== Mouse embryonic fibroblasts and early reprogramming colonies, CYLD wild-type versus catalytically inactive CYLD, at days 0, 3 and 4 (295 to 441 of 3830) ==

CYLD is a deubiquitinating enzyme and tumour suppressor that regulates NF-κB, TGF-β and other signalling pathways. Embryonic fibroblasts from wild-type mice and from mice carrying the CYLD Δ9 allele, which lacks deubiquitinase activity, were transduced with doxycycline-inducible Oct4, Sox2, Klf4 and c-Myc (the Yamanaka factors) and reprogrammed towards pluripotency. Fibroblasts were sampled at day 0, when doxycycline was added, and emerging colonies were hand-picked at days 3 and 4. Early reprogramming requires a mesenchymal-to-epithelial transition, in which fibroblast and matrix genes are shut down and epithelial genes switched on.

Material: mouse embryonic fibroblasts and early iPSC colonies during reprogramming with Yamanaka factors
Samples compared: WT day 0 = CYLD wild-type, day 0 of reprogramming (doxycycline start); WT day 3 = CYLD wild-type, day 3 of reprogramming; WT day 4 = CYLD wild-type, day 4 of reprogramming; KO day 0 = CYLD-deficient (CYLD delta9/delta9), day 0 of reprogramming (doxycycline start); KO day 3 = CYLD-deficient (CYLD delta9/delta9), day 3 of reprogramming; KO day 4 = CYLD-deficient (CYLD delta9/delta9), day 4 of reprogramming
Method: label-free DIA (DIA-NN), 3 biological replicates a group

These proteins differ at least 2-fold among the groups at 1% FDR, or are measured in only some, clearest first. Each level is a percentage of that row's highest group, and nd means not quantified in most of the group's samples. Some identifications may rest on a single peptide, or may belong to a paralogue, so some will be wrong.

Zfp36l2 – mRNA decay activator protein ZFP36L2 [P23949] [WT day 0 = 100, WT day 3 = 37, WT day 4 = 43, KO day 0 = 52, KO day 3 = 23, KO day 4 = 24]
Ddx50/Ddx21 – ATP-dependent RNA helicase DDX50 [Q99MJ9] [WT day 0 = 14, WT day 3 = 48, WT day 4 = 42, KO day 0 = 37, KO day 3 = 100, KO day 4 = 75]
Abcc3/Abcc1 – ATP-binding cassette sub-family C member 3 [B2RX12] [WT day 0 = 48, WT day 3 = 14, WT day 4 = 25, KO day 0 = 100, KO day 3 = 45, KO day 4 = 40]
Prnp – Major prion protein [P04925] [WT day 0 = 69, WT day 3 = 9, WT day 4 = 23, KO day 0 = 100, KO day 3 = 36, KO day 4 = 22]
Ndufa12 – NADH dehydrogenase [ubiquinone] 1 alpha subcomplex subunit 12 [Q7TMF3] [WT day 0 = 79, WT day 3 = 22, WT day 4 = 20, KO day 0 = 100, KO day 3 = 55, KO day 4 = 51]
Pus1 – Pseudouridylate synthase 1 homolog [Q9WU56] [WT day 0 = 36, WT day 3 = 98, WT day 4 = 100, KO day 0 = 28, KO day 3 = 83, KO day 4 = 88]
G6pdx – Glucose-6-phosphate 1-dehydrogenase X [Q00612] [WT day 0 = 38, WT day 3 = 79, WT day 4 = 100, KO day 0 = 20, KO day 3 = 39, KO day 4 = 39]
Ptms – Parathymosin [Q9D0J8] [WT day 0 = 100, WT day 3 = 23, WT day 4 = 28, KO day 0 = 38, KO day 3 = 36, KO day 4 = 22]
P3h4 – Endoplasmic reticulum protein SC65 [Q8K2B0] [WT day 0 = 74, WT day 3 = 15, WT day 4 = 29, KO day 0 = 100, KO day 3 = 39, KO day 4 = 29]
Got1 – Aspartate aminotransferase, cytoplasmic [P05201] [WT day 0 = 34, WT day 3 = 100, WT day 4 = 86, KO day 0 = 18, KO day 3 = 33, KO day 4 = 28]
Stoml3 – Stomatin-like protein 3 [Q6PE84] [WT day 0 = 38, WT day 3 = 13, WT day 4 = 24, KO day 0 = 100, KO day 3 = 72, KO day 4 = 31]
Rnaseh2b – Ribonuclease H2 subunit B [Q80ZV0] [WT day 0 = 34, WT day 3 = 100, WT day 4 = 100, KO day 0 = 21, KO day 3 = 40, KO day 4 = 46]
Nt5dc3 – 5'-nucleotidase domain-containing protein 3 [Q3UHB1] [WT day 0 = 22, WT day 3 = 56, WT day 4 = 59, KO day 0 = 25, KO day 3 = 100, KO day 4 = 93]
Septin8 – Septin-8 [Q8CHH9] [WT day 0 = 100, WT day 3 = 37, WT day 4 = 43, KO day 0 = 53, KO day 3 = 32, KO day 4 = 22]
Pycard – Apoptosis-associated speck-like protein containing a CARD [Q9EPB4] [WT day 0 = nd, WT day 3 = 63, WT day 4 = 100, KO day 0 = nd, KO day 3 = 17, KO day 4 = 16]
Slc25a24 – Mitochondrial adenyl nucleotide antiporter SLC25A24 [Q8BMD8] [WT day 0 = 60, WT day 3 = 24, WT day 4 = 27, KO day 0 = 100, KO day 3 = 57, KO day 4 = 46]
Ppp1r11 – E3 ubiquitin-protein ligase PPP1R11 [Q8K1L5] [WT day 0 = 92, WT day 3 = 83, WT day 4 = 100, KO day 0 = 35, KO day 3 = 22, KO day 4 = 18]
Pgm2 – Phosphopentomutase [Q7TSV4] [WT day 0 = 46, WT day 3 = 86, WT day 4 = 100, KO day 0 = 18, KO day 3 = 30, KO day 4 = 24]
Chchd6 – MICOS complex subunit Mic25 [Q91VN4] [WT day 0 = 78, WT day 3 = 23, WT day 4 = 18, KO day 0 = 100, KO day 3 = 61, KO day 4 = 51]
Nab2 – NGFI-A-binding protein 2 [Q61127] [WT day 0 = 100, WT day 3 = 35, WT day 4 = 33, KO day 0 = 38, KO day 3 = 15, KO day 4 = 17]
Ginm1 – Glycoprotein integral membrane protein 1 [Q91WR6] [WT day 0 = 40, WT day 3 = 25, WT day 4 = 16, KO day 0 = 100, KO day 3 = 77, KO day 4 = 73]
Snx9 – Sorting nexin-9 [Q91VH2] [WT day 0 = 100, WT day 3 = 38, WT day 4 = 43, KO day 0 = 62, KO day 3 = 32, KO day 4 = 27]
Tgfb1i1 – Transforming growth factor beta-1-induced transcript 1 protein [Q62219] [WT day 0 = 100, WT day 3 = 18, WT day 4 = 15, KO day 0 = 51, KO day 3 = 30, KO day 4 = 18]
Maged2 – MAGE family member D2 [Q9ER67] [WT day 0 = 100, WT day 3 = 76, WT day 4 = 83, KO day 0 = 50, KO day 3 = 38, KO day 4 = 19]
Adsl – Adenylosuccinate lyase [P54822] [WT day 0 = 42, WT day 3 = 100, WT day 4 = 88, KO day 0 = 19, KO day 3 = 37, KO day 4 = 36]
Eif2b4 – Translation initiation factor eIF2B subunit delta [Q61749] [WT day 0 = 54, WT day 3 = 100, WT day 4 = 99, KO day 0 = 28, KO day 3 = 50, KO day 4 = 53]
Amotl2 – Angiomotin-like protein 2 [Q8K371] [WT day 0 = 46, WT day 3 = 79, WT day 4 = 100, KO day 0 = 22, KO day 3 = 8, KO day 4 = 17]
Flot1 – Flotillin-1 [O08917] [WT day 0 = 85, WT day 3 = 23, WT day 4 = 27, KO day 0 = 100, KO day 3 = 48, KO day 4 = 38]
Ahsa2 – Activator of 90 kDa heat shock protein ATPase homolog 2 [Q8N9S3] [WT day 0 = 33, WT day 3 = 100, WT day 4 = 80, KO day 0 = 18, KO day 3 = 63, KO day 4 = 66]
Pak3/Pak2 – Serine/threonine-protein kinase PAK 3 [Q61036] [WT day 0 = 100, WT day 3 = 48, WT day 4 = 58, KO day 0 = 31, KO day 3 = 20, KO day 4 = 17]
Krt8/Prph/Vim/… – Keratin, type II cytoskeletal 8 [P11679] [WT day 0 = 58, WT day 3 = 18, WT day 4 = 19, KO day 0 = 100, KO day 3 = 38, KO day 4 = 26]
Ppm1b/Ppm1a – Protein phosphatase 1B [P36993] [WT day 0 = 63, WT day 3 = 100, WT day 4 = 93, KO day 0 = 20, KO day 3 = 48, KO day 4 = 38]
Marcks – Myristoylated alanine-rich C-kinase substrate [P26645] [WT day 0 = 91, WT day 3 = 22, WT day 4 = 29, KO day 0 = 100, KO day 3 = 59, KO day 4 = 45]
Helz2 – 3'-5' exoribonuclease HELZ2 [E9QAM5] [WT day 0 = 53, WT day 3 = 19, WT day 4 = 18, KO day 0 = 100, KO day 3 = 45, KO day 4 = 35]
Pdcd11 – Protein RRP5 homolog [Q6NS46] [WT day 0 = 29, WT day 3 = 50, WT day 4 = 49, KO day 0 = 40, KO day 3 = 80, KO day 4 = 100]
Tmem263 – Transmembrane protein 263 [Q9DAM7] [WT day 0 = 100, WT day 3 = 21, WT day 4 = 43, KO day 0 = 12, KO day 3 = 21, KO day 4 = 12]
Adam9 – Disintegrin and metalloproteinase domain-containing protein 9 [Q61072] [WT day 0 = 74, WT day 3 = 26, WT day 4 = 31, KO day 0 = 100, KO day 3 = 60, KO day 4 = 58]
Mrpl48 – Large ribosomal subunit protein mL48 [Q8JZS9] [WT day 0 = 27, WT day 3 = 59, WT day 4 = 55, KO day 0 = 54, KO day 3 = 86, KO day 4 = 100]
Pnp – Purine nucleoside phosphorylase [P23492] [WT day 0 = 32, WT day 3 = 87, WT day 4 = 100, KO day 0 = 23, KO day 3 = 37, KO day 4 = 32]
Impdh1 – Inosine-5'-monophosphate dehydrogenase 1 [P50096] [WT day 0 = 26, WT day 3 = 100, WT day 4 = 83, KO day 0 = 17, KO day 3 = 43, KO day 4 = 48]
Tsfm – Elongation factor Ts, mitochondrial [Q9CZR8] [WT day 0 = 25, WT day 3 = 55, WT day 4 = 56, KO day 0 = 61, KO day 3 = 85, KO day 4 = 100]
Qtrt2 – Queuine tRNA-ribosyltransferase accessory subunit 2 [B8ZXI1] [WT day 0 = 34, WT day 3 = 100, WT day 4 = 100, KO day 0 = 16, KO day 3 = 47, KO day 4 = 49]
Ddr2 – Discoidin domain-containing receptor 2 [Q62371] [WT day 0 = 86, WT day 3 = 25, WT day 4 = 24, KO day 0 = 100, KO day 3 = 42, KO day 4 = 36]
Ddx52 – Probable ATP-dependent RNA helicase DDX52 [Q8K301] [WT day 0 = 24, WT day 3 = 58, WT day 4 = 51, KO day 0 = 47, KO day 3 = 91, KO day 4 = 100]
Nat10 – RNA cytidine acetyltransferase [Q8K224] [WT day 0 = 26, WT day 3 = 51, WT day 4 = 55, KO day 0 = 36, KO day 3 = 90, KO day 4 = 100]
Polr3h – DNA-directed RNA polymerase III subunit RPC8 [Q9D2C6] [WT day 0 = 21, WT day 3 = 81, WT day 4 = 100, KO day 0 = 14, KO day 3 = 37, KO day 4 = 66]
Sgcd – Delta-sarcoglycan [P82347] [WT day 0 = 100, WT day 3 = 15, WT day 4 = 18, KO day 0 = 83, KO day 3 = 25, KO day 4 = 29]
Pptc7 – Protein phosphatase PTC7 homolog [Q6NVE9] [WT day 0 = 59, WT day 3 = 17, WT day 4 = 24, KO day 0 = 100, KO day 3 = 52, KO day 4 = 46]
Dtna – Dystrobrevin alpha [Q9D2N4] [WT day 0 = 67, WT day 3 = 19, WT day 4 = 38, KO day 0 = 100, KO day 3 = 34, KO day 4 = 27]
Itga11 – Integrin alpha-11 [P61622] [WT day 0 = 67, WT day 3 = 29, WT day 4 = nd, KO day 0 = 100, KO day 3 = 31, KO day 4 = 16]
Hprt1 – Hypoxanthine-guanine phosphoribosyltransferase [P00493] [WT day 0 = 25, WT day 3 = 90, WT day 4 = 100, KO day 0 = 18, KO day 3 = 28, KO day 4 = 29]
Psat1 – Phosphoserine aminotransferase [Q99K85] [WT day 0 = 32, WT day 3 = 100, WT day 4 = 85, KO day 0 = 13, KO day 3 = 34, KO day 4 = 30]
Myh10/Myh9 – Myosin-10 [Q61879] [WT day 0 = 67, WT day 3 = 29, WT day 4 = 33, KO day 0 = 100, KO day 3 = 29, KO day 4 = 23]
Lpp – Lipoma-preferred partner homolog [Q8BFW7] [WT day 0 = 100, WT day 3 = 21, WT day 4 = 30, KO day 0 = 38, KO day 3 = 24, KO day 4 = 15]
Wdr4 – tRNA (guanine-N(7)-)-methyltransferase non-catalytic subunit WDR4 [Q9EP82] [WT day 0 = 61, WT day 3 = 96, WT day 4 = 100, KO day 0 = 23, KO day 3 = 45, KO day 4 = 52]
Micall2 – MICAL-like protein 2 [Q3TN34] [WT day 0 = 100, WT day 3 = 46, WT day 4 = 40, KO day 0 = 95, KO day 3 = 28, KO day 4 = 22]
Gcat – 2-amino-3-ketobutyrate coenzyme A ligase, mitochondrial [O88986] [WT day 0 = 22, WT day 3 = 66, WT day 4 = 69, KO day 0 = 36, KO day 3 = 87, KO day 4 = 100]
Psmg1 – Proteasome assembly chaperone 1 [Q9JK23] [WT day 0 = 77, WT day 3 = 100, WT day 4 = 98, KO day 0 = 17, KO day 3 = 49, KO day 4 = 52]
Ppp2r5a – Serine/threonine-protein phosphatase 2A 56 kDa regulatory subunit alpha isoform [Q6PD03] [WT day 0 = 42, WT day 3 = 95, WT day 4 = 100, KO day 0 = 22, KO day 3 = 44, KO day 4 = 47]
Mak16 – Protein MAK16 homolog [Q8BGS0] [WT day 0 = 22, WT day 3 = 49, WT day 4 = 60, KO day 0 = 41, KO day 3 = 79, KO day 4 = 100]
Osmr – Oncostatin-M-specific receptor subunit beta [O70458] [WT day 0 = 59, WT day 3 = 14, WT day 4 = 17, KO day 0 = 100, KO day 3 = 37, KO day 4 = 18]
Sgpl1 – Sphingosine-1-phosphate lyase 1 [Q8R0X7] [WT day 0 = 65, WT day 3 = 24, WT day 4 = 24, KO day 0 = 100, KO day 3 = 51, KO day 4 = 39]
Pbdc1 – Protein PBDC1 [Q9D0B6] [WT day 0 = 55, WT day 3 = 100, WT day 4 = 78, KO day 0 = 17, KO day 3 = 78, KO day 4 = 64]
Fgfr1 – Fibroblast growth factor receptor 1 [P16092] [WT day 0 = 87, WT day 3 = 23, WT day 4 = 16, KO day 0 = 100, KO day 3 = 39, KO day 4 = 30]
Abce1 – ATP-binding cassette sub-family E member 1 [P61222] [WT day 0 = 45, WT day 3 = 100, WT day 4 = 94, KO day 0 = 24, KO day 3 = 57, KO day 4 = 60]
Tp53 – Cellular tumor antigen p53 [P02340] [WT day 0 = 33, WT day 3 = 37, WT day 4 = 27, KO day 0 = 42, KO day 3 = 71, KO day 4 = 100]
Fzd2 – Frizzled-2 [Q9JIP6] [WT day 0 = 84, WT day 3 = 14, WT day 4 = 25, KO day 0 = 100, KO day 3 = 38, KO day 4 = 23]
Nudcd3 – NudC domain-containing protein 3 [Q8R1N4] [WT day 0 = 37, WT day 3 = 100, WT day 4 = 98, KO day 0 = 19, KO day 3 = 41, KO day 4 = 42]
Dlk1 – Protein delta homolog 1 [Q09163] [WT day 0 = 100, WT day 3 = 14, WT day 4 = 18, KO day 0 = 88, KO day 3 = 13, KO day 4 = 26]
Rcl1 – RNA 3'-terminal phosphate cyclase-like protein [Q9JJT0] [WT day 0 = 28, WT day 3 = 48, WT day 4 = 46, KO day 0 = 36, KO day 3 = 81, KO day 4 = 100]
Actb/Actg1 – Actin, cytoplasmic 1 [P60710] [WT day 0 = 67, WT day 3 = 24, WT day 4 = 33, KO day 0 = 100, KO day 3 = 39, KO day 4 = 40]
Gm2a – Ganglioside GM2 activator [Q60648] [WT day 0 = 19, WT day 3 = 55, WT day 4 = 85, KO day 0 = 34, KO day 3 = 100, KO day 4 = 91]
Fam114a2 – Protein FAM114A2 [Q8VE88] [WT day 0 = 56, WT day 3 = 93, WT day 4 = 100, KO day 0 = 22, KO day 3 = 39, KO day 4 = 41]
Fpgs – Folylpolyglutamate synthase, mitochondrial [P48760] [WT day 0 = 24, WT day 3 = 67, WT day 4 = 59, KO day 0 = 24, KO day 3 = 91, KO day 4 = 100]
Lcmt1 – Leucine carboxyl methyltransferase 1 [A0A0U1RNF2] [WT day 0 = 69, WT day 3 = 95, WT day 4 = 100, KO day 0 = 18, KO day 3 = 68, KO day 4 = 72]
Guk1 – Guanylate kinase [Q64520] [WT day 0 = 32, WT day 3 = 100, WT day 4 = 100, KO day 0 = 24, KO day 3 = 58, KO day 4 = 64]
Umps – Uridine 5'-monophosphate synthase [P13439] [WT day 0 = 42, WT day 3 = 100, WT day 4 = 94, KO day 0 = 24, KO day 3 = 67, KO day 4 = 81]
Kif7 – Kinesin-like protein KIF7 [B7ZNG0] [WT day 0 = 14, WT day 3 = 88, WT day 4 = 100, KO day 0 = 59, KO day 3 = 44, KO day 4 = 51]
Mat2a – S-adenosylmethionine synthase isoform type-2 [Q3THS6] [WT day 0 = 38, WT day 3 = 100, WT day 4 = 84, KO day 0 = 20, KO day 3 = 57, KO day 4 = 58]
Noc3l – Nucleolar complex protein 3 homolog [Q8VI84] [WT day 0 = 26, WT day 3 = 55, WT day 4 = 48, KO day 0 = 49, KO day 3 = 90, KO day 4 = 100]
Atxn1 – Ataxin-1 [P54254] [WT day 0 = 99, WT day 3 = 25, WT day 4 = 34, KO day 0 = 100, KO day 3 = 25, KO day 4 = 13]
Flt4 – Vascular endothelial growth factor receptor 3 [P35917] [WT day 0 = 44, WT day 3 = nd, WT day 4 = nd, KO day 0 = 100, KO day 3 = 34, KO day 4 = 18]
Gpr176 – G-protein coupled receptor 176 [Q80WT4] [WT day 0 = 72, WT day 3 = 22, WT day 4 = 19, KO day 0 = 100, KO day 3 = 40, KO day 4 = 37]
Usp36 – Ubiquitin carboxyl-terminal hydrolase 36 [B1AQJ2] [WT day 0 = 27, WT day 3 = 55, WT day 4 = 48, KO day 0 = 28, KO day 3 = 77, KO day 4 = 100]
Sparc – SPARC [P07214] [WT day 0 = 79, WT day 3 = 26, WT day 4 = 27, KO day 0 = 100, KO day 3 = 50, KO day 4 = 27]
Naa50 – N-alpha-acetyltransferase 50 [Q6PGB6] [WT day 0 = 60, WT day 3 = 100, WT day 4 = 92, KO day 0 = 25, KO day 3 = 46, KO day 4 = 49]
Rbfa – Putative ribosome-binding factor A, mitochondrial [Q6P3B9] [WT day 0 = 22, WT day 3 = 58, WT day 4 = 60, KO day 0 = 33, KO day 3 = 90, KO day 4 = 100]
Csf1 – Macrophage colony-stimulating factor 1 [P07141] [WT day 0 = 78, WT day 3 = nd, WT day 4 = nd, KO day 0 = 100, KO day 3 = 11, KO day 4 = nd]
Dhx37 – DEAH (Asp-Glu-Ala-His) box polypeptide 37 [Q6NZL1] [WT day 0 = 30, WT day 3 = 62, WT day 4 = 61, KO day 0 = 42, KO day 3 = 92, KO day 4 = 100]
Baiap2 – BAR/IMD domain-containing adapter protein 2 [Q8BKX1] [WT day 0 = 29, WT day 3 = 85, WT day 4 = 100, KO day 0 = 30, KO day 3 = 90, KO day 4 = 95]
Glo1 – Lactoylglutathione lyase [Q9CPU0] [WT day 0 = 46, WT day 3 = 96, WT day 4 = 100, KO day 0 = 20, KO day 3 = 39, KO day 4 = 32]
Ptk7 – Inactive tyrosine-protein kinase 7 [Q8BKG3] [WT day 0 = 59, WT day 3 = 21, WT day 4 = 24, KO day 0 = 100, KO day 3 = 45, KO day 4 = 26]
Mrpl23 – Large ribosomal subunit protein uL23m [O35972] [WT day 0 = 17, WT day 3 = 54, WT day 4 = 55, KO day 0 = 84, KO day 3 = 100, KO day 4 = 98]
Aldoc/Aldoa – Fructose-bisphosphate aldolase C [P05063] [WT day 0 = 84, WT day 3 = 77, WT day 4 = 100, KO day 0 = 34, KO day 3 = 32, KO day 4 = 24]
Mecp2 – Methyl-CpG-binding protein 2 [Q9Z2D6] [WT day 0 = 59, WT day 3 = 22, WT day 4 = 28, KO day 0 = 100, KO day 3 = 45, KO day 4 = 36]
C4b – Complement C4-B [P01029] [WT day 0 = 100, WT day 3 = 17, WT day 4 = 19, KO day 0 = 70, KO day 3 = 33, KO day 4 = 32]
Idi1 – Isopentenyl-diphosphate Delta-isomerase 1 [P58044] [WT day 0 = 57, WT day 3 = 100, WT day 4 = 97, KO day 0 = 23, KO day 3 = 30, KO day 4 = 31]
Ndufs5 – NADH dehydrogenase [ubiquinone] iron-sulfur protein 5 [Q99LY9] [WT day 0 = 100, WT day 3 = 11, WT day 4 = 16, KO day 0 = 90, KO day 3 = 57, KO day 4 = 42]
Mfsd2a – Sodium-dependent lysophosphatidylcholine symporter 1 [Q9DA75] [WT day 0 = 15, WT day 3 = 35, WT day 4 = 70, KO day 0 = 25, KO day 3 = 84, KO day 4 = 100]
Eri1 – 3'-5' exoribonuclease 1 [Q7TMF2] [WT day 0 = 43, WT day 3 = 100, WT day 4 = 81, KO day 0 = 22, KO day 3 = 54, KO day 4 = 64]
Polr1e – DNA-directed RNA polymerase I subunit RPA49 [Q8K202] [WT day 0 = 24, WT day 3 = 53, WT day 4 = 42, KO day 0 = 47, KO day 3 = 80, KO day 4 = 100]
Cracd – Capping protein-inhibiting regulator of actin dynamics [Q5PR69] [WT day 0 = 100, WT day 3 = 28, WT day 4 = 25, KO day 0 = 59, KO day 3 = 25, KO day 4 = 24]
Cisd3 – CDGSH iron-sulfur domain-containing protein 3, mitochondrial [B1AR13] [WT day 0 = 18, WT day 3 = 77, WT day 4 = 99, KO day 0 = 19, KO day 3 = 95, KO day 4 = 100]
Rpl39 – Large ribosomal subunit protein eL39 [P62892] [WT day 0 = 100, WT day 3 = 70, WT day 4 = 70, KO day 0 = 48, KO day 3 = 26, KO day 4 = 27]
Qdpr – Dihydropteridine reductase [Q8BVI4] [WT day 0 = 69, WT day 3 = 100, WT day 4 = 88, KO day 0 = 19, KO day 3 = 50, KO day 4 = 49]
Npm3 – Nucleoplasmin-3 [Q9CPP0] [WT day 0 = 19, WT day 3 = 51, WT day 4 = 48, KO day 0 = 67, KO day 3 = 84, KO day 4 = 100]
Lrp1 – Prolow-density lipoprotein receptor-related protein 1 [Q91ZX7] [WT day 0 = 52, WT day 3 = 18, WT day 4 = 26, KO day 0 = 100, KO day 3 = 58, KO day 4 = 41]
Lhfpl6 – LHFPL tetraspan subfamily member 6 protein [Q8BM86] [WT day 0 = 75, WT day 3 = nd, WT day 4 = nd, KO day 0 = 100, KO day 3 = 27, KO day 4 = 14]
Imp4 – U3 small nucleolar ribonucleoprotein protein IMP4 [Q8VHZ7] [WT day 0 = 26, WT day 3 = 64, WT day 4 = 51, KO day 0 = 40, KO day 3 = 87, KO day 4 = 100]
Pclaf – PCNA-associated factor [Q9CQX4] [WT day 0 = 100, WT day 3 = 37, WT day 4 = 27, KO day 0 = 70, KO day 3 = 23, KO day 4 = 28]
Eif5a/Eif5a2 – Eukaryotic translation initiation factor 5A-1 [P63242] [WT day 0 = 29, WT day 3 = 100, WT day 4 = 77, KO day 0 = 16, KO day 3 = 31, KO day 4 = 30]
Qtrt1 – Queuine tRNA-ribosyltransferase catalytic subunit 1 [Q9JMA2] [WT day 0 = 49, WT day 3 = 100, WT day 4 = 88, KO day 0 = 19, KO day 3 = 46, KO day 4 = 51]
Tppp3 – Tubulin polymerization-promoting protein family member 3 [Q9CRB6] [WT day 0 = 33, WT day 3 = 78, WT day 4 = 100, KO day 0 = nd, KO day 3 = 21, KO day 4 = 18]
Gns – N-acetylglucosamine-6-sulfatase [Q8BFR4] [WT day 0 = 60, WT day 3 = 21, WT day 4 = 30, KO day 0 = 100, KO day 3 = 70, KO day 4 = 47]
Ltv1 – Protein LTV1 homolog [Q6NSQ7] [WT day 0 = 71, WT day 3 = 100, WT day 4 = 92, KO day 0 = 21, KO day 3 = 55, KO day 4 = 63]
Ndufa6 – NADH dehydrogenase [ubiquinone] 1 alpha subcomplex subunit 6 [Q9CQZ5] [WT day 0 = 100, WT day 3 = 25, WT day 4 = 20, KO day 0 = 69, KO day 3 = 58, KO day 4 = 57]
Pgk2/Pgk1 – Phosphoglycerate kinase 2 [P09041] [WT day 0 = 53, WT day 3 = 80, WT day 4 = 100, KO day 0 = 24, KO day 3 = 31, KO day 4 = 22]
Lamb2 – Laminin subunit beta-2 [Q61292] [WT day 0 = 86, WT day 3 = 17, WT day 4 = 37, KO day 0 = 100, KO day 3 = 34, KO day 4 = 27]
Pacs1 – Phosphofurin acidic cluster sorting protein 1 [Q8K212] [WT day 0 = 53, WT day 3 = 100, WT day 4 = 99, KO day 0 = 28, KO day 3 = 65, KO day 4 = 67]
Ikbip – Inhibitor of nuclear factor kappa-B kinase-interacting protein [Q9DBZ1] [WT day 0 = 46, WT day 3 = 21, WT day 4 = 22, KO day 0 = 100, KO day 3 = 63, KO day 4 = 43]
Utp23 – rRNA-processing protein UTP23 homolog [Q9CX11] [WT day 0 = 26, WT day 3 = 56, WT day 4 = 47, KO day 0 = 48, KO day 3 = 83, KO day 4 = 100]
Mxra7 – Matrix-remodeling-associated protein 7 [Q9CZH7] [WT day 0 = 100, WT day 3 = 5, WT day 4 = nd, KO day 0 = 46, KO day 3 = 30, KO day 4 = 21]
Adprs – ADP-ribosylhydrolase ARH3 [Q8CG72] [WT day 0 = 37, WT day 3 = 88, WT day 4 = 100, KO day 0 = 22, KO day 3 = 37, KO day 4 = 36]
Adss2 – Adenylosuccinate synthetase isozyme 2 [P46664] [WT day 0 = 51, WT day 3 = 100, WT day 4 = 96, KO day 0 = 21, KO day 3 = 30, KO day 4 = 32]
Ptn – Pleiotrophin [P63089] [WT day 0 = 100, WT day 3 = 13, WT day 4 = 20, KO day 0 = 60, KO day 3 = 45, KO day 4 = 16]
Arl2bp – ADP-ribosylation factor-like protein 2-binding protein [Q9D385] [WT day 0 = 89, WT day 3 = 69, WT day 4 = 100, KO day 0 = 20, KO day 3 = 23, KO day 4 = 22]
Pml – Protein PML [Q60953] [WT day 0 = 49, WT day 3 = 26, WT day 4 = 25, KO day 0 = 100, KO day 3 = 57, KO day 4 = 49]
Cox15 – Heme A synthase COX15 [Q8BJ03] [WT day 0 = 21, WT day 3 = 49, WT day 4 = 66, KO day 0 = 44, KO day 3 = 92, KO day 4 = 100]
Grpel1 – GrpE protein homolog 1, mitochondrial [Q99LP6] [WT day 0 = 23, WT day 3 = 58, WT day 4 = 54, KO day 0 = 40, KO day 3 = 96, KO day 4 = 100]
Pgm1 – Phosphoglucomutase-1 [Q9D0F9] [WT day 0 = 88, WT day 3 = 77, WT day 4 = 100, KO day 0 = 36, KO day 3 = 37, KO day 4 = 24]
Rrm1 – Ribonucleoside-diphosphate reductase large subunit [P07742] [WT day 0 = 47, WT day 3 = 100, WT day 4 = 85, KO day 0 = 21, KO day 3 = 42, KO day 4 = 45]
Aamp – Angio-associated migratory protein [J3QN89] [WT day 0 = 40, WT day 3 = 100, WT day 4 = 94, KO day 0 = 22, KO day 3 = 71, KO day 4 = 78]
Col8a1 – Collagen alpha-1(VIII) chain [Q00780] [WT day 0 = 60, WT day 3 = 15, WT day 4 = 18, KO day 0 = 100, KO day 3 = 55, KO day 4 = 36]
Aacs – Acetoacetyl-CoA synthetase [Q9D2R0] [WT day 0 = 45, WT day 3 = 93, WT day 4 = 100, KO day 0 = 24, KO day 3 = 67, KO day 4 = 67]
Acyp1 – Acylphosphatase-1 [P56376] [WT day 0 = 63, WT day 3 = 82, WT day 4 = 100, KO day 0 = 24, KO day 3 = 37, KO day 4 = 29]
Lyar – Cell growth-regulating nucleolar protein [Q08288] [WT day 0 = 31, WT day 3 = 56, WT day 4 = 53, KO day 0 = 37, KO day 3 = 74, KO day 4 = 100]
Rtn4r – Reticulon-4 receptor [Q99PI8] [WT day 0 = nd, WT day 3 = 23, WT day 4 = 32, KO day 0 = nd, KO day 3 = 92, KO day 4 = 100]
Twf2 – Twinfilin-2 [Q9Z0P5] [WT day 0 = 25, WT day 3 = 78, WT day 4 = 100, KO day 0 = 28, KO day 3 = 37, KO day 4 = 37]
Capn1 – Calpain-1 catalytic subunit [O35350] [WT day 0 = 36, WT day 3 = 65, WT day 4 = 100, KO day 0 = 27, KO day 3 = 39, KO day 4 = 37]
Blmh – Bleomycin hydrolase [Q8R016] [WT day 0 = 46, WT day 3 = 95, WT day 4 = 100, KO day 0 = 23, KO day 3 = 38, KO day 4 = 31]
Myo1b – Unconventional myosin-Ib [P46735] [WT day 0 = 85, WT day 3 = 24, WT day 4 = 27, KO day 0 = 100, KO day 3 = 47, KO day 4 = 39]
Eif2b2 – Translation initiation factor eIF2B subunit beta [Q99LD9] [WT day 0 = 33, WT day 3 = 100, WT day 4 = 97, KO day 0 = 20, KO day 3 = 59, KO day 4 = 57]
Scrn2 – Secernin-2 [Q8VCA8] [WT day 0 = 57, WT day 3 = 92, WT day 4 = 100, KO day 0 = 22, KO day 3 = 36, KO day 4 = 39]
Hspa13 – Heat shock 70 kDa protein 13 [Q8BM72] [WT day 0 = 46, WT day 3 = 26, WT day 4 = 26, KO day 0 = 100, KO day 3 = 42, KO day 4 = 38]
Epb41l3 – Band 4.1-like protein 3 [Q9WV92] [WT day 0 = 94, WT day 3 = 37, WT day 4 = 37, KO day 0 = 100, KO day 3 = 46, KO day 4 = 33]
Pmm2 – Phosphomannomutase 2 [Q9Z2M7] [WT day 0 = 38, WT day 3 = 90, WT day 4 = 100, KO day 0 = 18, KO day 3 = 25, KO day 4 = 31]
Rhoj – Rho-related GTP-binding protein RhoJ [Q9ER71] [WT day 0 = 97, WT day 3 = 26, WT day 4 = 26, KO day 0 = 100, KO day 3 = 29, KO day 4 = 24]